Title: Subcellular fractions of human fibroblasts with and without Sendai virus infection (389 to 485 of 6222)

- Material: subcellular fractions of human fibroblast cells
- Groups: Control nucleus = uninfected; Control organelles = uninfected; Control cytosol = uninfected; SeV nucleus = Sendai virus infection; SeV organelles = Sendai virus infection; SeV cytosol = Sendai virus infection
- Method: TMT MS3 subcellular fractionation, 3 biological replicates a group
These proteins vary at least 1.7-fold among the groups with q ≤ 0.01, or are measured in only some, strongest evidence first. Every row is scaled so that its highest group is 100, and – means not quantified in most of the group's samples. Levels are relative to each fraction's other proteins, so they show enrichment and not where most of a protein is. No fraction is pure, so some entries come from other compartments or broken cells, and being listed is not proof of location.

- Glucose-6-phosphate isomerase (GPI) | Control nucleus = 9, Control organelles = 9, Control cytosol = 94, SeV nucleus = 9, SeV organelles = 11, SeV cytosol = 100
- 28S rRNA (cytosine(4447)-C(5))-methyltransferase (NOP2) | Control nucleus = 100, Control organelles = 17, Control cytosol = 12, SeV nucleus = 98, SeV organelles = 14, SeV cytosol = 10
- Heme-binding protein 2 (HEBP2) | Control nucleus = 6, Control organelles = 6, Control cytosol = 100, SeV nucleus = 6, SeV organelles = 6, SeV cytosol = 94
- Cytosolic Fe-S cluster assembly factor NUBP1 (NUBP1) | Control nucleus = 9, Control organelles = 13, Control cytosol = 98, SeV nucleus = 9, SeV organelles = 15, SeV cytosol = 100
- TSC22 domain family protein 2 (TSC22D2) | Control nucleus = 9, Control organelles = 11, Control cytosol = 100, SeV nucleus = 8, SeV organelles = 12, SeV cytosol = 98
- Protein arginine N-methyltransferase 5 (PRMT5) | Control nucleus = 19, Control organelles = 11, Control cytosol = 100, SeV nucleus = 20, SeV organelles = 11, SeV cytosol = 99
- 4'-phosphopantetheine phosphatase (PANK4) | Control nucleus = 11, Control organelles = 15, Control cytosol = 97, SeV nucleus = 12, SeV organelles = 18, SeV cytosol = 100
- Acidic leucine-rich nuclear phosphoprotein 32 family member B (ANP32B) | Control nucleus = 39, Control organelles = 9, Control cytosol = 100, SeV nucleus = 29, SeV organelles = 10, SeV cytosol = 93
- DNA topoisomerase 2-beta (TOP2B) | Control nucleus = 100, Control organelles = 23, Control cytosol = 14, SeV nucleus = 96, SeV organelles = 19, SeV cytosol = 12
- Bleomycin hydrolase (BLMH) | Control nucleus = 7, Control organelles = 10, Control cytosol = 99, SeV nucleus = 8, SeV organelles = 12, SeV cytosol = 100
- 14-3-3 protein epsilon (YWHAE) | Control nucleus = 12, Control organelles = 15, Control cytosol = 100, SeV nucleus = 13, SeV organelles = 18, SeV cytosol = 97
- Pyridoxal phosphate homeostasis protein (PLPBP) | Control nucleus = 14, Control organelles = 14, Control cytosol = 100, SeV nucleus = 14, SeV organelles = 15, SeV cytosol = 99
- Nuclear migration protein nudC (NUDC) | Control nucleus = 13, Control organelles = 19, Control cytosol = 100, SeV nucleus = 12, SeV organelles = 20, SeV cytosol = 100
- Exportin-T (XPOT) | Control nucleus = 11, Control organelles = 12, Control cytosol = 86, SeV nucleus = 10, SeV organelles = 13, SeV cytosol = 100
- Heat shock protein beta-8 (HSPB8) | Control nucleus = 10, Control organelles = 12, Control cytosol = 89, SeV nucleus = 11, SeV organelles = 14, SeV cytosol = 100
- Mitochondrial import receptor subunit TOM5 homolog (TOMM5) | Control nucleus = 59, Control organelles = 100, Control cytosol = 10, SeV nucleus = 59, SeV organelles = 91, SeV cytosol = 9
- Dr1-associated corepressor (DRAP1) | Control nucleus = 36, Control organelles = 11, Control cytosol = 100, SeV nucleus = 29, SeV organelles = 12, SeV cytosol = 94
- Perilipin-3 (PLIN3) | Control nucleus = 14, Control organelles = 17, Control cytosol = 100, SeV nucleus = 13, SeV organelles = 20, SeV cytosol = 99
- ATP-citrate synthase (ACLY) | Control nucleus = 14, Control organelles = 13, Control cytosol = 100, SeV nucleus = 15, SeV organelles = 13, SeV cytosol = 99
- Arginine--tRNA ligase, cytoplasmic (RARS1) | Control nucleus = 12, Control organelles = 25, Control cytosol = 100, SeV nucleus = 13, SeV organelles = 22, SeV cytosol = 100
- Coiled-coil domain-containing protein 91 (CCDC91) | Control nucleus = 9, Control organelles = 8, Control cytosol = 100, SeV nucleus = 9, SeV organelles = 11, SeV cytosol = 87
- Ubiquitin carboxyl-terminal hydrolase 47 (USP47) | Control nucleus = 12, Control organelles = 20, Control cytosol = 100, SeV nucleus = 14, SeV organelles = 20, SeV cytosol = 97
- BAG family molecular chaperone regulator 4 (BAG4) | Control nucleus = 33, Control organelles = 11, Control cytosol = 95, SeV nucleus = 35, SeV organelles = 10, SeV cytosol = 100
- F-box only protein 22 (FBXO22) | Control nucleus = 10, Control organelles = 8, Control cytosol = 100, SeV nucleus = 9, SeV organelles = 7, SeV cytosol = 97
- 1-phosphatidylinositol 4,5-bisphosphate phosphodiesterase gamma-1 (PLCG1) | Control nucleus = 13, Control organelles = 19, Control cytosol = 100, SeV nucleus = 12, SeV organelles = 20, SeV cytosol = 99
- Glutaredoxin-3 (GLRX3) | Control nucleus = 10, Control organelles = 16, Control cytosol = 97, SeV nucleus = 12, SeV organelles = 18, SeV cytosol = 100
- E3 ubiquitin-protein ligase PDZRN3 (PDZRN3) | Control nucleus = 11, Control organelles = 16, Control cytosol = 83, SeV nucleus = 12, SeV organelles = 19, SeV cytosol = 100
- Acidic leucine-rich nuclear phosphoprotein 32 family member A (ANP32A) | Control nucleus = 25, Control organelles = 6, Control cytosol = 94, SeV nucleus = 21, SeV organelles = 7, SeV cytosol = 100
- NIF3-like protein 1 (NIF3L1) | Control nucleus = 14, Control organelles = 13, Control cytosol = 91, SeV nucleus = 14, SeV organelles = 12, SeV cytosol = 100
- Carbonic anhydrase-related protein (CA8) | Control nucleus = 10, Control organelles = 7, Control cytosol = 77, SeV nucleus = 10, SeV organelles = 8, SeV cytosol = 100
- Myelin protein zero-like protein 1 (MPZL1) | Control nucleus = 58, Control organelles = 91, Control cytosol = 11, SeV nucleus = 64, SeV organelles = 100, SeV cytosol = 10
- H/ACA ribonucleoprotein complex subunit 1 (GAR1) | Control nucleus = 97, Control organelles = 12, Control cytosol = 13, SeV nucleus = 100, SeV organelles = 13, SeV cytosol = 9
- Heat shock 70 kDa protein 1B (HSPA1B) | Control nucleus = 17, Control organelles = 14, Control cytosol = 98, SeV nucleus = 17, SeV organelles = 15, SeV cytosol = 100
- Pre-mRNA-processing factor 40 homolog A (PRPF40A) | Control nucleus = 100, Control organelles = 22, Control cytosol = 15, SeV nucleus = 96, SeV organelles = 19, SeV cytosol = 12
- Small glutamine-rich tetratricopeptide repeat-containing protein beta (SGTB) | Control nucleus = 13, Control organelles = 10, Control cytosol = 84, SeV nucleus = 12, SeV organelles = 12, SeV cytosol = 100
- Cysteine protease ATG4B (ATG4B) | Control nucleus = 9, Control organelles = 17, Control cytosol = 95, SeV nucleus = 10, SeV organelles = 21, SeV cytosol = 100
- B-cell lymphoma/leukemia 10 (BCL10) | Control nucleus = 9, Control organelles = 9, Control cytosol = 66, SeV nucleus = 10, SeV organelles = 13, SeV cytosol = 100
- E3 ubiquitin-protein ligase ARIH2 (ARIH2) | Control nucleus = 12, Control organelles = 11, Control cytosol = 88, SeV nucleus = 11, SeV organelles = 13, SeV cytosol = 100
- Transcriptional coactivator YAP1 (YAP1) | Control nucleus = 27, Control organelles = 12, Control cytosol = 100, SeV nucleus = 27, SeV organelles = 11, SeV cytosol = 96
- MYG1 exonuclease (MYG1) | Control nucleus = 12, Control organelles = 10, Control cytosol = 100, SeV nucleus = 11, SeV organelles = 11, SeV cytosol = 100
- GTP-binding nuclear protein Ran (RAN) | Control nucleus = 23, Control organelles = 11, Control cytosol = 100, SeV nucleus = 23, SeV organelles = 12, SeV cytosol = 99
- Serine racemase (SRR) | Control nucleus = 10, Control organelles = 15, Control cytosol = 91, SeV nucleus = 12, SeV organelles = 18, SeV cytosol = 100
- Coiled-coil domain-containing protein 6 (CCDC6) | Control nucleus = 13, Control organelles = 12, Control cytosol = 100, SeV nucleus = 14, SeV organelles = 13, SeV cytosol = 82
- Proteasome maturation protein (POMP) | Control nucleus = 11, Control organelles = 7, Control cytosol = 76, SeV nucleus = 12, SeV organelles = 9, SeV cytosol = 100
- DNA topoisomerase 1 (TOP1) | Control nucleus = 88, Control organelles = 15, Control cytosol = 9, SeV nucleus = 100, SeV organelles = 13, SeV cytosol = 8
- Xaa-Arg dipeptidase (PM20D2) | Control nucleus = 12, Control organelles = 9, Control cytosol = 94, SeV nucleus = 12, SeV organelles = 10, SeV cytosol = 100
- Histone H1.5 (H1-5) | Control nucleus = 94, Control organelles = 24, Control cytosol = 12, SeV nucleus = 100, SeV organelles = 20, SeV cytosol = 10
- Nicotinamide N-methyltransferase (NNMT) | Control nucleus = 9, Control organelles = 18, Control cytosol = 100, SeV nucleus = 11, SeV organelles = 22, SeV cytosol = 90
- SUN domain-containing protein 2 (SUN2) | Control nucleus = 94, Control organelles = 28, Control cytosol = 14, SeV nucleus = 100, SeV organelles = 23, SeV cytosol = 12
- GDP-mannose 4,6 dehydratase (GMDS) | Control nucleus = 13, Control organelles = 13, Control cytosol = 99, SeV nucleus = 13, SeV organelles = 14, SeV cytosol = 100
- Phosphatidylinositol transfer protein alpha isoform (PITPNA) | Control nucleus = 12, Control organelles = 23, Control cytosol = 99, SeV nucleus = 11, SeV organelles = 25, SeV cytosol = 100
- Serine/threonine-protein phosphatase 6 regulatory subunit 3 (PPP6R3) | Control nucleus = 15, Control organelles = 16, Control cytosol = 92, SeV nucleus = 16, SeV organelles = 15, SeV cytosol = 100
- Xylulose kinase (XYLB) | Control nucleus = 10, Control organelles = 10, Control cytosol = 81, SeV nucleus = 10, SeV organelles = 11, SeV cytosol = 100
- Triokinase/FMN cyclase (TKFC) | Control nucleus = 12, Control organelles = 19, Control cytosol = 95, SeV nucleus = 14, SeV organelles = 21, SeV cytosol = 100
- Caspase-6 (CASP6) | Control nucleus = 7, Control organelles = 10, Control cytosol = 94, SeV nucleus = 8, SeV organelles = 11, SeV cytosol = 100
- C-Jun-amino-terminal kinase-interacting protein 4 (SPAG9) | Control nucleus = 11, Control organelles = 17, Control cytosol = 100, SeV nucleus = 11, SeV organelles = 19, SeV cytosol = 100
- Sulfiredoxin-1 (SRXN1) | Control nucleus = 11, Control organelles = 14, Control cytosol = 97, SeV nucleus = 12, SeV organelles = 14, SeV cytosol = 100
- Lysosome membrane protein 2 (SCARB2) | Control nucleus = 26, Control organelles = 100, Control cytosol = 8, SeV nucleus = 29, SeV organelles = 98, SeV cytosol = 9
- Phosphopentomutase (PGM2) | Control nucleus = 10, Control organelles = 13, Control cytosol = 95, SeV nucleus = 10, SeV organelles = 12, SeV cytosol = 100
- G patch domain-containing protein 4 (GPATCH4) | Control nucleus = 100, Control organelles = 24, Control cytosol = 12, SeV nucleus = 95, SeV organelles = 19, SeV cytosol = 10
- Zinc finger RNA-binding protein (ZFR) | Control nucleus = 96, Control organelles = 27, Control cytosol = 14, SeV nucleus = 100, SeV organelles = 21, SeV cytosol = 12
- Torsin-1A-interacting protein 1 (TOR1AIP1) | Control nucleus = 89, Control organelles = 33, Control cytosol = 12, SeV nucleus = 100, SeV organelles = 26, SeV cytosol = 11
- Neutral amino acid transporter B(0) (SLC1A5) | Control nucleus = 57, Control organelles = 95, Control cytosol = 13, SeV nucleus = 66, SeV organelles = 100, SeV cytosol = 11
- Probable ATP-dependent RNA helicase DDX5 (DDX5) | Control nucleus = 100, Control organelles = 21, Control cytosol = 15, SeV nucleus = 99, SeV organelles = 18, SeV cytosol = 12
- AMP deaminase 2 (AMPD2) | Control nucleus = 11, Control organelles = 16, Control cytosol = 94, SeV nucleus = 11, SeV organelles = 17, SeV cytosol = 100
- Deoxycytidine kinase (DCK) | Control nucleus = 11, Control organelles = 11, Control cytosol = 100, SeV nucleus = 11, SeV organelles = 12, SeV cytosol = 97
- Uroporphyrinogen decarboxylase (UROD) | Control nucleus = 16, Control organelles = 14, Control cytosol = 100, SeV nucleus = 15, SeV organelles = 17, SeV cytosol = 99
- Acylglycerol kinase, mitochondrial (AGK) | Control nucleus = 81, Control organelles = 100, Control cytosol = 11, SeV nucleus = 68, SeV organelles = 86, SeV cytosol = 11
- Cleavage and polyadenylation specificity factor subunit 7 (CPSF7) | Control nucleus = 95, Control organelles = 20, Control cytosol = 14, SeV nucleus = 100, SeV organelles = 15, SeV cytosol = 10
- NEDD8-activating enzyme E1 catalytic subunit (UBA3) | Control nucleus = 15, Control organelles = 11, Control cytosol = 94, SeV nucleus = 17, SeV organelles = 11, SeV cytosol = 100
- CB1 cannabinoid receptor-interacting protein 1 (CNRIP1) | Control nucleus = 13, Control organelles = 26, Control cytosol = 97, SeV nucleus = 12, SeV organelles = 27, SeV cytosol = 100
- Deoxynucleoside triphosphate triphosphohydrolase SAMHD1 (SAMHD1) | Control nucleus = 46, Control organelles = 12, Control cytosol = 71, SeV nucleus = 49, SeV organelles = 16, SeV cytosol = 100
- 5'-deoxynucleotidase HDDC2 (HDDC2) | Control nucleus = 10, Control organelles = 11, Control cytosol = 100, SeV nucleus = 10, SeV organelles = 14, SeV cytosol = 94
- Neuronal growth regulator 1 (NEGR1) | Control nucleus = 51, Control organelles = 100, Control cytosol = 11, SeV nucleus = 52, SeV organelles = 95, SeV cytosol = 13
- Thimet oligopeptidase (THOP1) | Control nucleus = 8, Control organelles = 11, Control cytosol = 81, SeV nucleus = 8, SeV organelles = 10, SeV cytosol = 100
- Glutaredoxin-1 (GLRX) | Control nucleus = 10, Control organelles = 10, Control cytosol = 100, SeV nucleus = 11, SeV organelles = 15, SeV cytosol = 96
- 5'-AMP-activated protein kinase subunit beta-1 (PRKAB1) | Control nucleus = 13, Control organelles = 26, Control cytosol = 100, SeV nucleus = 13, SeV organelles = 25, SeV cytosol = 97
- E3 ubiquitin-protein ligase UBR4 (UBR4) | Control nucleus = 13, Control organelles = 24, Control cytosol = 100, SeV nucleus = 13, SeV organelles = 25, SeV cytosol = 99
- cGMP-dependent protein kinase 1 (PRKG1) | Control nucleus = 14, Control organelles = 18, Control cytosol = 99, SeV nucleus = 16, SeV organelles = 18, SeV cytosol = 100
- Erlin-2 (ERLIN2) | Control nucleus = 70, Control organelles = 100, Control cytosol = 16, SeV nucleus = 72, SeV organelles = 92, SeV cytosol = 14
- Oligoribonuclease, mitochondrial (REXO2) | Control nucleus = 14, Control organelles = 11, Control cytosol = 100, SeV nucleus = 16, SeV organelles = 12, SeV cytosol = 94
- Chloride intracellular channel protein 6 (CLIC6) | Control nucleus = 8, Control organelles = 10, Control cytosol = 100, SeV nucleus = 11, SeV organelles = 11, SeV cytosol = 99
- Zinc finger Ran-binding domain-containing protein 2 (ZRANB2) | Control nucleus = 38, Control organelles = 10, Control cytosol = 80, SeV nucleus = 32, SeV organelles = 10, SeV cytosol = 100
- Ketosamine-3-kinase (FN3KRP) | Control nucleus = 7, Control organelles = 9, Control cytosol = 82, SeV nucleus = 8, SeV organelles = 9, SeV cytosol = 100
- Cytoplasmic aconitate hydratase (ACO1) | Control nucleus = 13, Control organelles = 16, Control cytosol = 93, SeV nucleus = 13, SeV organelles = 20, SeV cytosol = 100
- Programmed cell death protein 5 (PDCD5) | Control nucleus = 12, Control organelles = 10, Control cytosol = 100, SeV nucleus = 13, SeV organelles = 12, SeV cytosol = 100
- Pre-mRNA-processing factor 6 (PRPF6) | Control nucleus = 88, Control organelles = 18, Control cytosol = 14, SeV nucleus = 100, SeV organelles = 16, SeV cytosol = 13
- Calcium/calmodulin-dependent protein kinase type 1 (CAMK1) | Control nucleus = 8, Control organelles = 14, Control cytosol = 100, SeV nucleus = 10, SeV organelles = 18, SeV cytosol = 99
- Glucosamine-6-phosphate deaminase 1 (GNPDA1) | Control nucleus = 8, Control organelles = 10, Control cytosol = 82, SeV nucleus = 8, SeV organelles = 10, SeV cytosol = 100
- Kinesin-like protein KIF15 (KIF15) | Control nucleus = 12, Control organelles = 24, Control cytosol = 100, SeV nucleus = 13, SeV organelles = 22, SeV cytosol = 91
- Histone H1.10 (H1-10) | Control nucleus = 100, Control organelles = 23, Control cytosol = 12, SeV nucleus = 94, SeV organelles = 18, SeV cytosol = 10
- Microtubule nucleation factor SSNA1 (SSNA1) | Control nucleus = 10, Control organelles = 13, Control cytosol = 100, SeV nucleus = 9, SeV organelles = 12, SeV cytosol = 88
- Ribosyldihydronicotinamide dehydrogenase [quinone] (NQO2) | Control nucleus = 10, Control organelles = 13, Control cytosol = 93, SeV nucleus = 11, SeV organelles = 13, SeV cytosol = 100
- Arginine and glutamate-rich protein 1 (ARGLU1) | Control nucleus = 100, Control organelles = 26, Control cytosol = 13, SeV nucleus = 91, SeV organelles = 20, SeV cytosol = 10
- S-adenosylhomocysteine hydrolase-like protein 1 (AHCYL1) | Control nucleus = 13, Control organelles = 17, Control cytosol = 100, SeV nucleus = 13, SeV organelles = 19, SeV cytosol = 91
- Eukaryotic peptide chain release factor GTP-binding subunit ERF3A (GSPT1) | Control nucleus = 13, Control organelles = 19, Control cytosol = 96, SeV nucleus = 15, SeV organelles = 21, SeV cytosol = 100
- Protein O-GlcNAcase (OGA) | Control nucleus = 15, Control organelles = 16, Control cytosol = 100, SeV nucleus = 14, SeV organelles = 15, SeV cytosol = 98